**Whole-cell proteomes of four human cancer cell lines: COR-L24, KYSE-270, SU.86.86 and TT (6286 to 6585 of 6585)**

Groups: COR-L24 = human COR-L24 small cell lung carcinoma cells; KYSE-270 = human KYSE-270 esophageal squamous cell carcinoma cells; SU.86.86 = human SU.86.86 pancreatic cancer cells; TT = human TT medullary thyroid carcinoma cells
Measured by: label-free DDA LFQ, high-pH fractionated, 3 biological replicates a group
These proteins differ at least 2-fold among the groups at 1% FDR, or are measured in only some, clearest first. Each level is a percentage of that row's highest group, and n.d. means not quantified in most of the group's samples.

| gene | protein name | COR-L24 | KYSE-270 | SU.86.86 | TT |
| --- | --- | --- | --- | --- | --- |
| AGPAT5 | 1-acyl-sn-glycerol-3-phosphate acyltransferase epsilon | 98 | 68 | 100 | 45 |
| AP5M1 | AP-5 complex subunit mu-1 | 40 | 53 | 100 | 73 |
| MAP3K6 | Mitogen-activated protein kinase kinase kinase 6 | 95 | 100 | 41 | n.d. |
| ZNF384 | Zinc finger protein 384 | 49 | 100 | 81 | 77 |
| XRCC3 | DNA repair protein XRCC3 | 84 | 41 | 100 | n.d. |
| MVB12B | Multivesicular body subunit 12B | 100 | n.d. | n.d. | 45 |
| GOLGA7B | Golgin subfamily A member 7B | 41 | n.d. | 100 | 76 |
| FHL1 | Four and a half LIM domains protein 1 | 86 | 100 | 61 | n.d. |
| CDH4 | Cadherin-4 | 100 | 46 | n.d. | n.d. |
| PTBP1 | Polypyrimidine tract-binding protein 1 | 53 | 100 | 47 | 58 |
| MARCHF6 | E3 ubiquitin-protein ligase MARCHF6 | 100 | 44 | 77 | 73 |
| TRAF7 | E3 ubiquitin-protein ligase TRAF7 | 50 | 83 | 100 | 38 |
| CRBN | Protein cereblon | 100 | n.d. | n.d. | 41 |
| PIAS3 | E3 SUMO-protein ligase PIAS3 | n.d. | 71 | 100 | 47 |
| PCMTD2 | Protein-L-isoaspartate O-methyltransferase domain-containing protein 2 | 46 | 100 | n.d. | 88 |
| CLN3 | Battenin | 100 | 41 | 90 | 54 |
| NMU | Neuromedin-U | 42 | n.d. | n.d. | 100 |
| CHST14 | Carbohydrate sulfotransferase 14 | 77 | 65 | 100 | 45 |
| NKAPD1 | Uncharacterized protein NKAPD1 | 60 | 43 | n.d. | 100 |
| CDR2 | Cerebellar degeneration-related protein 2 | n.d. | 50 | 100 | n.d. |
| RAD51B | DNA repair protein RAD51 homolog 2 | 40 | 53 | n.d. | 100 |
| TIAL1 | Nucleolysin TIAR | 68 | 94 | 100 | 47 |
| BRWD1 | Bromodomain and WD repeat-containing protein 1 | 100 | 82 | 42 | n.d. |
| CLIP3 | CAP-Gly domain-containing linker protein 3 | 100 | n.d. | n.d. | 39 |
| ZNF346 | Zinc finger protein 346 | 50 | 100 | 60 | 54 |
| HMGN5 | High mobility group nucleosome-binding domain-containing protein 5 | n.d. | 54 | n.d. | 100 |
| GDE1 | Glycerophosphodiester phosphodiesterase 1 | 73 | 89 | 100 | 45 |
| CNBP | CCHC-type zinc finger nucleic acid binding protein | 52 | 100 | 76 | 46 |
| YIF1B | Protein YIF1B | 92 | 61 | 100 | 48 |
| OTULIN | Ubiquitin thioesterase otulin | 100 | 88 | 50 | 62 |
| SMAD3 | Mothers against decapentaplegic homolog 3 | n.d. | 46 | 100 | n.d. |
| RAP1B/RAP1BL | Ras-related protein Rap-1b | 89 | 100 | 77 | 48 |
| OIP5 | Protein Mis18-beta | n.d. | 100 | 40 | n.d. |
| TNK1 | Non-receptor tyrosine-protein kinase TNK1 | 44 | 100 | n.d. | n.d. |
| NAA20 | N-alpha-acetyltransferase 20 | 100 | 45 | 56 | 65 |
| CELF2 | CUGBP Elav-like family member 2 | 100 | 56 | n.d. | n.d. |
| MAD2L1 | Mitotic spindle assembly checkpoint protein MAD2A | 73 | 48 | 100 | 84 |
| PLCXD3 | PI-PLC X domain-containing protein 3 | 100 | n.d. | n.d. | 42 |
| FOXJ2 | Forkhead box protein J2 | 41 | 95 | 78 | 100 |
| ZKSCAN1 | Zinc finger protein with KRAB and SCAN domains 1 | 45 | 86 | 62 | 100 |
| THAP11 | THAP domain-containing protein 11 | 44 | 100 | 66 | 45 |
| RBM23 | Probable RNA-binding protein 23 | 100 | 49 | 94 | 72 |
| LRFN3 | Leucine-rich repeat and fibronectin type-III domain-containing protein 3 | 100 | n.d. | 46 | n.d. |
| ADAP1 | Arf-GAP with dual PH domain-containing protein 1 | 97 | 44 | 100 | 47 |
| ANO8 | Anoctamin-8 | 100 | n.d. | n.d. | 49 |
| PPM1F | Protein phosphatase 1F | 83 | 41 | 100 | 61 |
| PLEKHF2 | Pleckstrin homology domain-containing family F member 2 | 100 | 94 | 47 | 96 |
| TLCD3A | TLC domain-containing protein 3A | 46 | 71 | 100 | 44 |
| SRA1 | Steroid receptor RNA activator 1 | 100 | 45 | 54 | 70 |
| KCNAB2 | Voltage-gated potassium channel subunit beta-2 | 53 | 88 | 50 | 100 |
| HSPA12A | Heat shock 70 kDa protein 12A | 100 | 57 | n.d. | n.d. |
| METTL21A | Protein N-lysine methyltransferase METTL21A | 100 | n.d. | n.d. | 49 |
| NKD2 | Protein naked cuticle homolog 2 | 100 | 42 | n.d. | n.d. |
| B4GALT3 | Beta-1,4-galactosyltransferase 3 | 56 | 42 | 50 | 100 |
| TNFRSF11A | Tumor necrosis factor receptor superfamily member 11A | 100 | 43 | n.d. | n.d. |
| MCRS1 | Microspherule protein 1 | 68 | 100 | 59 | 45 |
| PGPEP1 | Pyroglutamyl-peptidase 1 | 100 | n.d. | n.d. | 50 |
| LSM7 | U6 snRNA-associated Sm-like protein LSm7 | 77 | 100 | 76 | 50 |
| ELK3 | ETS domain-containing protein Elk-3 | n.d. | 47 | 100 | n.d. |
| CDC123 | Translation initiation factor eIF2 assembly protein | 46 | 100 | 91 | 63 |
| BCKDK | Branched-chain alpha-ketoacid dehydrogenase kinase | 46 | 68 | 100 | 95 |
| LDAF1 | Lipid droplet assembly factor 1 | 43 | 86 | 100 | n.d. |
| NAXD | ATP-dependent (S)-NAD(P)H-hydrate dehydratase | 59 | n.d. | 58 | 100 |
| TINF2 | TERF1-interacting nuclear factor 2 | 46 | 42 | n.d. | 100 |
| YOD1 | Ubiquitin thioesterase OTU1 | 100 | n.d. | n.d. | 48 |
| VEZT | Vezatin | 48 | 49 | 100 | 68 |
| PPP1R16A | Protein phosphatase 1 regulatory subunit 16A | 45 | 100 | 68 | 99 |
| MIS18BP1 | Mis18-binding protein 1 | n.d. | 100 | 55 | n.d. |
| TSPAN4 | Tetraspanin-4 | 50 | 43 | 100 | 43 |
| RIMKLA | N-acetylaspartylglutamate synthase A | 100 | n.d. | n.d. | 48 |
| ANK1 | Ankyrin-1 | 81 | 52 | n.d. | 100 |
| BLTP1 | Bridge-like lipid transfer protein family member 1 | 62 | 45 | 100 | 76 |
| LRFN4 | Leucine-rich repeat and fibronectin type-III domain-containing protein 4 | n.d. | 49 | 100 | n.d. |
| GPRIN2 | G protein-regulated inducer of neurite outgrowth 2 | 48 | 100 | n.d. | n.d. |
| PLCG2 | 1-phosphatidylinositol 4,5-bisphosphate phosphodiesterase gamma-2 | 100 | 45 | 47 | n.d. |
| TAB2 | TGF-beta-activated kinase 1 and MAP3K7-binding protein 2 | 47 | 66 | 100 | 82 |
| CDK6 | Cyclin-dependent kinase 6 | 100 | 52 | 60 | n.d. |
| MUL1 | Mitochondrial ubiquitin ligase activator of NFKB 1 | 100 | 56 | 79 | 45 |
| PTPN14 | Tyrosine-protein phosphatase non-receptor type 14 | n.d. | 48 | 100 | n.d. |
| THUMPD2 | U6 snRNA (guanine-N(2))-methyltransferase THUMPD2 | n.d. | 99 | 100 | 43 |
| SLC35A2 | UDP-galactose translocator | 47 | 91 | 93 | 100 |
| PMEPA1 | Protein TMEPAI | 49 | n.d. | 100 | n.d. |
| PTRH2 | Peptidyl-tRNA hydrolase 2, mitochondrial | 100 | 94 | 51 | 49 |
| THAP12 | 52 kDa repressor of the inhibitor of the protein kinase | 50 | 100 | 80 | 64 |
| ZBTB14 | Zinc finger and BTB domain-containing protein 14 | 45 | 84 | 64 | 100 |
| ERG28 | Ergosterol biosynthetic protein 28 homolog | 51 | 51 | 100 | 45 |
| ZNF664 | Zinc finger protein 664 | 68 | 100 | 89 | 45 |
| SNRK | SNF-related serine/threonine-protein kinase | 100 | n.d. | n.d. | 46 |
| EIF1B | Eukaryotic translation initiation factor 1b | 100 | 34 | n.d. | 62 |
| UQCC6 | Ubiquinol-cytochrome c reductase complex assembly factor 6 | n.d. | 85 | 48 | 100 |
| SPTLC3 | Serine palmitoyltransferase 3 | n.d. | 44 | 100 | n.d. |
| ENTPD3 | Ectonucleoside triphosphate diphosphohydrolase 3 | n.d. | n.d. | 45 | 100 |
| GRHL2 | Grainyhead-like protein 2 homolog | n.d. | 62 | 100 | n.d. |
| SLC31A1 | High affinity copper uptake protein 1 | 68 | 100 | 47 | n.d. |
| MAPK8 | Mitogen-activated protein kinase 8 | 81 | 63 | 47 | 100 |
| LAMTOR5 | Ragulator complex protein LAMTOR5 | 100 | 45 | 62 | 60 |
| ARHGAP4 | Rho GTPase-activating protein 4 | 100 | n.d. | n.d. | 78 |
| MFSD8 | Major facilitator superfamily domain-containing protein 8 | 76 | 47 | 100 | 71 |
| AIFM2 | Ferroptosis suppressor protein 1 | n.d. | 61 | 100 | 74 |
| ANTXR1 | Anthrax toxin receptor 1 | 100 | 62 | 37 | n.d. |
| PRDM10 | PR domain zinc finger protein 10 | 80 | 63 | 100 | 46 |
| DPY19L3 | Protein C-mannosyl-transferase DPY19L3 | 48 | n.d. | 94 | 100 |
| UNK | RING finger protein unkempt homolog | 100 | 50 | n.d. | 84 |
| TOX | Thymocyte selection-associated high mobility group box protein TOX | 100 | 59 | n.d. | 49 |
| STING1 | Stimulator of interferon genes protein | n.d. | 72 | 47 | 100 |
| ZFAND1 | AN1-type zinc finger protein 1 | 47 | 56 | 57 | 100 |
| PEG10 | Retrotransposon-derived protein PEG10 | 100 | n.d. | 67 | 65 |
| ALG13 | UDP-N-acetylglucosamine transferase subunit ALG13 | 47 | 94 | 52 | 100 |
| MICA | MHC class I polypeptide-related sequence A | n.d. | 100 | 50 | n.d. |
| ONECUT2 | One cut domain family member 2 | n.d. | 100 | n.d. | 50 |
| MT-ATP6 | ATP synthase F(0) complex subunit a | 82 | 51 | 48 | 100 |
| LY75 | Lymphocyte antigen 75 | n.d. | 63 | 100 | n.d. |
| NLRP1 | NACHT, LRR and PYD domains-containing protein 1 | n.d. | 100 | 49 | n.d. |
| BMP2K | BMP-2-inducible protein kinase | 50 | 67 | 100 | 94 |
| CPLX2 | Complexin-2 | 60 | n.d. | n.d. | 100 |
| IFITM3 | Interferon-induced transmembrane protein 3 | n.d. | 100 | 49 | n.d. |
| PAM16 | Mitochondrial import inner membrane translocase subunit TIM16 | 49 | 71 | 93 | 100 |
| CTSZ | Cathepsin Z | n.d. | 82 | 100 | 65 |
| SCML2 | Sex comb on midleg-like protein 2 | 100 | 60 | n.d. | 67 |
| SLC8A2 | Sodium/calcium exchanger 2 | 100 | n.d. | n.d. | 58 |
| MTAP | S-methyl-5'-thioadenosine phosphorylase | 100 | 62 | n.d. | 68 |
| EPS15 | Epidermal growth factor receptor substrate 15 | 67 | 100 | 78 | n.d. |
| UGT8 | 2-hydroxyacylsphingosine 1-beta-galactosyltransferase | 83 | 61 | 100 | n.d. |
| MYT1 | Myelin transcription factor 1 | 63 | n.d. | n.d. | 100 |
| CD200 | OX-2 membrane glycoprotein | 100 | n.d. | n.d. | 64 |
| PON2 | Serum paraoxonase/arylesterase 2 | n.d. | 61 | 100 | 92 |
| AASS | Alpha-aminoadipic semialdehyde synthase, mitochondrial | n.d. | 100 | 66 | n.d. |
| SLC44A1 | Choline transporter-like protein 1 | 100 | 84 | 60 | n.d. |
| PROX1 | Prospero homeobox protein 1 | 65 | n.d. | n.d. | 100 |
| LRRC58 | Leucine-rich repeat-containing protein 58 | 100 | n.d. | n.d. | 59 |
| FAM193A | Protein FAM193A | n.d. | 64 | 100 | n.d. |
| CD81 | CD81 antigen | 100 | 56 | 38 | n.d. |
| SDK1 | Protein sidekick-1 | 100 | n.d. | n.d. | 68 |
| MB | Myoglobin | 100 | n.d. | n.d. | 66 |
| GJA1 | Gap junction alpha-1 protein | n.d. | 100 | 68 | n.d. |
| NEBL | Nebulette | 100 | n.d. | n.d. | 64 |
| TACSTD2 | Tumor-associated calcium signal transducer 2 | n.d. | 100 | 73 | n.d. |
| CYP2S1 | Cytochrome P450 2S1 | 94 | 100 | 65 | n.d. |
| SORD | Sorbitol dehydrogenase | 100 | 89 | 72 | n.d. |
| NAPB | Beta-soluble NSF attachment protein | 70 | n.d. | n.d. | 100 |
| CGAS | Cyclic GMP-AMP synthase | n.d. | 71 | 100 | n.d. |
| ACTL6B | Actin-like protein 6B | 100 | n.d. | n.d. | 68 |
| JAM3 | Junctional adhesion molecule C | 100 | 69 | n.d. | 73 |
| VWA5B2 | von Willebrand factor A domain-containing protein 5B2 | 100 | 98 | n.d. | 75 |
| ATP8A1 | Phospholipid-transporting ATPase IA | 100 | n.d. | n.d. | 73 |
| FAM171A1 | Protein FAM171A1 | 100 | 67 | n.d. | n.d. |
| TPBG | Trophoblast glycoprotein | n.d. | 77 | 100 | 68 |
| UBE3B | Ubiquitin-protein ligase E3B | 100 | n.d. | n.d. | 74 |
| S100A10 | Protein S100-A10 | n.d. | 77 | 100 | n.d. |
| LSAMP | Limbic system-associated membrane protein | 100 | n.d. | n.d. | 87 |
| NOTCH2 | Neurogenic locus notch homolog protein 2 | 100 | 77 | 96 | n.d. |
| HLA-DRA | HLA class II histocompatibility antigen, DR alpha chain | n.d. | 100 | 71 | n.d. |
| SEZ6 | Seizure protein 6 homolog | 81 | n.d. | n.d. | 100 |
| CDC42EP1 | Cdc42 effector protein 1 | n.d. | 78 | 100 | n.d. |
| SYN1 | Synapsin-1 | 78 | n.d. | n.d. | 100 |
| CYRIA | CYFIP-related Rac1 interactor A | 100 | n.d. | n.d. | 80 |
| PLCD1 | 1-phosphatidylinositol 4,5-bisphosphate phosphodiesterase delta-1 | 78 | 100 | n.d. | n.d. |
| APLP1 | Amyloid beta precursor like protein 1 | 100 | n.d. | n.d. | 78 |
| GPX8 | Probable glutathione peroxidase 8 | n.d. | 82 | 100 | n.d. |
| HERC5 | E3 ISG15--protein ligase HERC5 | 87 | 71 | 100 | n.d. |
| FAT1 | Protocadherin Fat 1 | n.d. | 100 | 85 | n.d. |
| PLXNA4 | Plexin-A4 | 91 | n.d. | 100 | 80 |
| PHYHIPL | Phytanoyl-CoA hydroxylase-interacting protein-like | 83 | n.d. | n.d. | 100 |
| CAVIN3 | Caveolae-associated protein 3 | n.d. | 100 | 83 | n.d. |
| ANO6 | Anoctamin-6 | 86 | 100 | 96 | n.d. |
| GDAP1L1 | Ganglioside-induced differentiation-associated protein 1-like 1 | 86 | n.d. | n.d. | 100 |
| MUC13 | Mucin-13 | n.d. | n.d. | 89 | 100 |
| NUDT14 | Uridine diphosphate glucose pyrophosphatase NUDT14 | 85 | n.d. | n.d. | 100 |
| FOSL1 | Fos-related antigen 1 | n.d. | 90 | 100 | n.d. |
| FSTL1 | Follistatin-related protein 1 | n.d. | 91 | 100 | n.d. |
| RGPD8 | RANBP2-like and GRIP domain-containing protein 8 | n.d. | 100 | 90 | n.d. |
| SATB2 | DNA-binding protein SATB2 | 100 | n.d. | 95 | n.d. |
| CDKN2A/CDKN2B | Cyclin-dependent kinase inhibitor 2A | 92 | 100 | n.d. | n.d. |
| INSM1 | Insulinoma-associated protein 1 | 100 | n.d. | n.d. | 96 |
| YAP1 | Transcriptional coactivator YAP1 | n.d. | 96 | 100 | n.d. |
| PALM | Paralemmin-1 | 97 | 100 | n.d. | n.d. |
| RUNX1 | Runt-related transcription factor 1 | n.d. | 100 | 99 | n.d. |
| ROBO1 | Roundabout homolog 1 | 100 | n.d. | n.d. | n.d. |
| TP63 | Tumor protein 63 | n.d. | 100 | n.d. | n.d. |
| L1TD1 | LINE-1 type transposase domain-containing protein 1 | 100 | n.d. | n.d. | n.d. |
| MOB3A | MOB kinase activator 3A | n.d. | 100 | n.d. | n.d. |
| SST | Somatostatin | n.d. | n.d. | n.d. | 100 |
| DHRS12 | Dehydrogenase/reductase SDR family member 12 | 100 | n.d. | n.d. | n.d. |
| MUC5AC | Mucin-5AC | n.d. | n.d. | 100 | n.d. |
| MYO7B | Unconventional myosin-VIIb | n.d. | n.d. | n.d. | 100 |
| SSX2 | Protein SSX2 | n.d. | n.d. | n.d. | 100 |
| FAT4 | Protocadherin Fat 4 | 100 | n.d. | n.d. | n.d. |
| FGFBP1 | Fibroblast growth factor-binding protein 1 | n.d. | 100 | n.d. | n.d. |
| SFTPB | Pulmonary surfactant-associated protein B | n.d. | n.d. | n.d. | 100 |
| ABCA5 | Cholesterol transporter ABCA5 | 100 | n.d. | n.d. | n.d. |
| DDX3Y | ATP-dependent RNA helicase DDX3Y | n.d. | 100 | n.d. | n.d. |
| CSPG4 | Chondroitin sulfate proteoglycan 4 | n.d. | 100 | n.d. | n.d. |
| PKIB | cAMP-dependent protein kinase inhibitor beta | 100 | n.d. | n.d. | n.d. |
| CALCA | Calcitonin | n.d. | n.d. | n.d. | 100 |
| RELN | Reelin | 100 | n.d. | n.d. | n.d. |
| ENG | Endoglin | n.d. | n.d. | 100 | n.d. |
| TNFRSF6B | Tumor necrosis factor receptor superfamily member 6B | n.d. | n.d. | 100 | n.d. |
| C3 | Complement C3 | n.d. | n.d. | 100 | n.d. |
| S100A2 | Protein S100-A2 | n.d. | 100 | n.d. | n.d. |
| NMES1 | Normal mucosa of esophagus-specific gene 1 protein | n.d. | n.d. | 100 | n.d. |
| MPPED2 | Metallophosphoesterase MPPED2 | 100 | n.d. | n.d. | n.d. |
| DUSP15 | Dual specificity protein phosphatase 15 | 100 | n.d. | n.d. | n.d. |
| CXCL5 | C-X-C motif chemokine 5 | n.d. | n.d. | 100 | n.d. |
| NFE2L1 | Endoplasmic reticulum membrane sensor NFE2L1 | n.d. | n.d. | 100 | n.d. |
| CDH17 | Cadherin-17 | n.d. | n.d. | n.d. | 100 |
| SLC17A6 | Vesicular glutamate transporter 2 | 100 | n.d. | n.d. | n.d. |
| CDH16 | Cadherin-16 | n.d. | n.d. | n.d. | 100 |
| PAX7 | Paired box protein Pax-7 | n.d. | n.d. | n.d. | 100 |
| HPCA | Neuron-specific calcium-binding protein hippocalcin | 100 | n.d. | n.d. | n.d. |
| PPP1R17 | Protein phosphatase 1 regulatory subunit 17 | 100 | n.d. | n.d. | n.d. |
| CD274 | Programmed cell death 1 ligand 1 | n.d. | n.d. | 100 | n.d. |
| FUT6 | 4-galactosyl-N-acetylglucosaminide 3-alpha-L-fucosyltransferase FUT6 | n.d. | n.d. | 100 | n.d. |
| NCCRP1 | F-box only protein 50 | n.d. | n.d. | 100 | n.d. |
| EHF | ETS homologous factor | n.d. | n.d. | 100 | n.d. |
| UNC5B | Netrin receptor UNC5B | 100 | n.d. | n.d. | n.d. |
| DISC1 | Disrupted in schizophrenia 1 protein | 100 | n.d. | n.d. | n.d. |
| CASR | Extracellular calcium-sensing receptor | n.d. | n.d. | n.d. | 100 |
| PLAT | Tissue-type plasminogen activator | n.d. | n.d. | 100 | n.d. |
| AKR1C2 | Aldo-keto reductase family 1 member C2 | n.d. | n.d. | 100 | n.d. |
| PRKAR2B | cAMP-dependent protein kinase type II-beta regulatory subunit | n.d. | n.d. | n.d. | 100 |
| F3 | Tissue factor | n.d. | n.d. | 100 | n.d. |
| PDE5A | cGMP-specific 3',5'-cyclic phosphodiesterase | 100 | n.d. | n.d. | n.d. |
| TRIM36 | E3 ubiquitin-protein ligase TRIM36 | 100 | n.d. | n.d. | n.d. |
| CNTN2 | Contactin-2 | 100 | n.d. | n.d. | n.d. |
| KCNH6 | Voltage-gated inwardly rectifying potassium channel KCNH6 | 100 | n.d. | n.d. | n.d. |
| ACTL8 | Actin-like protein 8 | n.d. | 100 | n.d. | n.d. |
| NNMT | Nicotinamide N-methyltransferase | n.d. | 100 | n.d. | n.d. |
| ADAM12 | Disintegrin and metalloproteinase domain-containing protein 12 | 100 | n.d. | n.d. | n.d. |
| GULP1 | PTB domain-containing engulfment adapter protein 1 | n.d. | n.d. | 100 | n.d. |
| ADAMTS15 | A disintegrin and metalloproteinase with thrombospondin motifs 15 | 100 | n.d. | n.d. | n.d. |
| PDZRN3 | E3 ubiquitin-protein ligase PDZRN3 | 100 | n.d. | n.d. | n.d. |
| LCN2 | Neutrophil gelatinase-associated lipocalin | n.d. | n.d. | 100 | n.d. |
| COL9A2 | Collagen alpha-2(IX) chain | 100 | n.d. | n.d. | n.d. |
| PTPRT | Receptor-type tyrosine-protein phosphatase T | 100 | n.d. | n.d. | n.d. |
| ACOX2 | Peroxisomal acyl-coenzyme A oxidase 2 | n.d. | n.d. | n.d. | 100 |
| TNR | Tenascin-R | n.d. | n.d. | n.d. | 100 |
| TRIM16 | Tripartite motif-containing protein 16 | n.d. | n.d. | 100 | n.d. |
| KYNU | Kynureninase | n.d. | n.d. | 100 | n.d. |
| ALDH1L1 | Cytosolic 10-formyltetrahydrofolate dehydrogenase | 100 | n.d. | n.d. | n.d. |
| TMPRSS3 | Transmembrane protease serine 3 | 100 | n.d. | n.d. | n.d. |
| GIPC3 | PDZ domain-containing protein GIPC3 | 100 | n.d. | n.d. | n.d. |
| TAGLN | Transgelin | n.d. | n.d. | 100 | n.d. |
| MAGEC1 | Melanoma-associated antigen C1 | n.d. | n.d. | n.d. | 100 |
| IL1A | Interleukin-1 alpha | n.d. | n.d. | 100 | n.d. |
| ALDH1A1 | Aldehyde dehydrogenase 1A1 | n.d. | n.d. | n.d. | 100 |
| FERMT3 | Fermitin family homolog 3 | n.d. | n.d. | 100 | n.d. |
| MECOM | Histone-lysine N-methyltransferase MECOM | n.d. | 100 | n.d. | n.d. |
| DDC | Aromatic-L-amino-acid decarboxylase | n.d. | n.d. | n.d. | 100 |
| CCER2 | Coiled-coil domain-containing glutamate-rich protein 2 | 100 | n.d. | n.d. | n.d. |
| SLCO4C1 | Solute carrier organic anion transporter family member 4C1 | 100 | n.d. | n.d. | n.d. |
| SEMA7A | Semaphorin-7A | n.d. | n.d. | 100 | n.d. |
| MFSD2A | Sodium-dependent lysophosphatidylcholine symporter 1 | 100 | n.d. | n.d. | n.d. |
| ADAM11 | Disintegrin and metalloproteinase domain-containing protein 11 | 100 | n.d. | n.d. | n.d. |
| CHN2 | Beta-chimaerin | n.d. | n.d. | n.d. | 100 |
| ADGRF5 | Adhesion G protein-coupled receptor F5 | 100 | n.d. | n.d. | n.d. |
| TGM2 | Protein-glutamine gamma-glutamyltransferase 2 | n.d. | n.d. | 100 | n.d. |
| TCF3 | Transcription factor E2-alpha | 100 | n.d. | n.d. | n.d. |
| ANXA8L1 | Annexin A8-like protein 1 | n.d. | 100 | n.d. | n.d. |
| ATP8B2 | Phospholipid-transporting ATPase ID | 100 | n.d. | n.d. | n.d. |
| TRIM29 | Tripartite motif-containing protein 29 | n.d. | 100 | n.d. | n.d. |
| SERPINB2 | Plasminogen activator inhibitor 2 | n.d. | n.d. | 100 | n.d. |
| ALPL | Alkaline phosphatase, tissue-nonspecific isozyme | 100 | n.d. | n.d. | n.d. |
| SYT17 | Synaptotagmin-17 | n.d. | n.d. | n.d. | 100 |
| ERICH3 | Glutamate-rich protein 3 | 100 | n.d. | n.d. | n.d. |
| SLC27A6 | Long-chain fatty acid transport protein 6 | n.d. | 100 | n.d. | n.d. |
| DHRS9 | Dehydrogenase/reductase SDR family member 9 | n.d. | n.d. | 100 | n.d. |
| SCEL | Sciellin | n.d. | n.d. | 100 | n.d. |
| RNF182 | E3 ubiquitin-protein ligase RNF182 | 100 | n.d. | n.d. | n.d. |
| PI3 | Elafin | n.d. | n.d. | 100 | n.d. |
| MYO3B | Myosin-IIIb | 100 | n.d. | n.d. | n.d. |
| DMRT1 | Doublesex- and mab-3-related transcription factor 1 | 100 | n.d. | n.d. | n.d. |
| NTM | Neurotrimin | n.d. | n.d. | n.d. | 100 |
| ELMOD1 | ELMO domain-containing protein 1 | 100 | n.d. | n.d. | n.d. |
| ACKR3 | Atypical chemokine receptor 3 | 100 | n.d. | n.d. | n.d. |
| CALCB | Calcitonin gene-related peptide 2 | n.d. | n.d. | n.d. | 100 |
| VWDE | von Willebrand factor D and EGF domain-containing protein | n.d. | n.d. | n.d. | 100 |
| GRM4 | Metabotropic glutamate receptor 4 | 100 | n.d. | n.d. | n.d. |
| TNFRSF8 | Tumor necrosis factor receptor superfamily member 8 | n.d. | 100 | n.d. | n.d. |
| OASL | 2'-5'-oligoadenylate synthase-like protein | n.d. | n.d. | 100 | n.d. |
| FMO5 | Flavin-containing monooxygenase 5 | n.d. | n.d. | n.d. | 100 |
| LPXN | Leupaxin | n.d. | n.d. | 100 | n.d. |
| JSRP1 | Junctional sarcoplasmic reticulum protein 1 | n.d. | n.d. | 100 | n.d. |
| GPC3 | Glypican-3 | 100 | n.d. | n.d. | n.d. |
| MAGEA4 | Melanoma-associated antigen 4 | n.d. | n.d. | n.d. | 100 |
| COL4A2 | Collagen alpha-2(IV) chain | n.d. | 100 | n.d. | n.d. |
| SULF1 | Extracellular sulfatase Sulf-1 | n.d. | n.d. | n.d. | 100 |
| ALPG | Alkaline phosphatase, germ cell type | n.d. | 100 | n.d. | n.d. |
| SELENBP1 | Methanethiol oxidase | n.d. | n.d. | n.d. | 100 |
| CLEC18A | C-type lectin domain family 18 member A | 100 | n.d. | n.d. | n.d. |
| MAN1C1 | Mannosyl-oligosaccharide 1,2-alpha-mannosidase IC | n.d. | n.d. | n.d. | 100 |
| ESPNL | Espin-like protein | 100 | n.d. | n.d. | n.d. |
| NCAM2 | Neural cell adhesion molecule 2 | n.d. | n.d. | n.d. | 100 |
| TRPV2 | Transient receptor potential cation channel subfamily V member 2 | n.d. | n.d. | 100 | n.d. |
| GGT1 | Glutathione hydrolase 1 proenzyme | n.d. | n.d. | 100 | n.d. |
| POU4F3 | POU domain, class 4, transcription factor 3 | 100 | n.d. | n.d. | n.d. |
| SPARC | SPARC | 100 | n.d. | n.d. | n.d. |
| GFY | Golgi-associated olfactory signaling regulator | 100 | n.d. | n.d. | n.d. |
| SULT1A1 | Sulfotransferase 1A1 | n.d. | n.d. | n.d. | 100 |
| DUSP9 | Dual specificity protein phosphatase 9 | n.d. | 100 | n.d. | n.d. |
| MFAP4 | Microfibril-associated glycoprotein 4 | 100 | n.d. | n.d. | n.d. |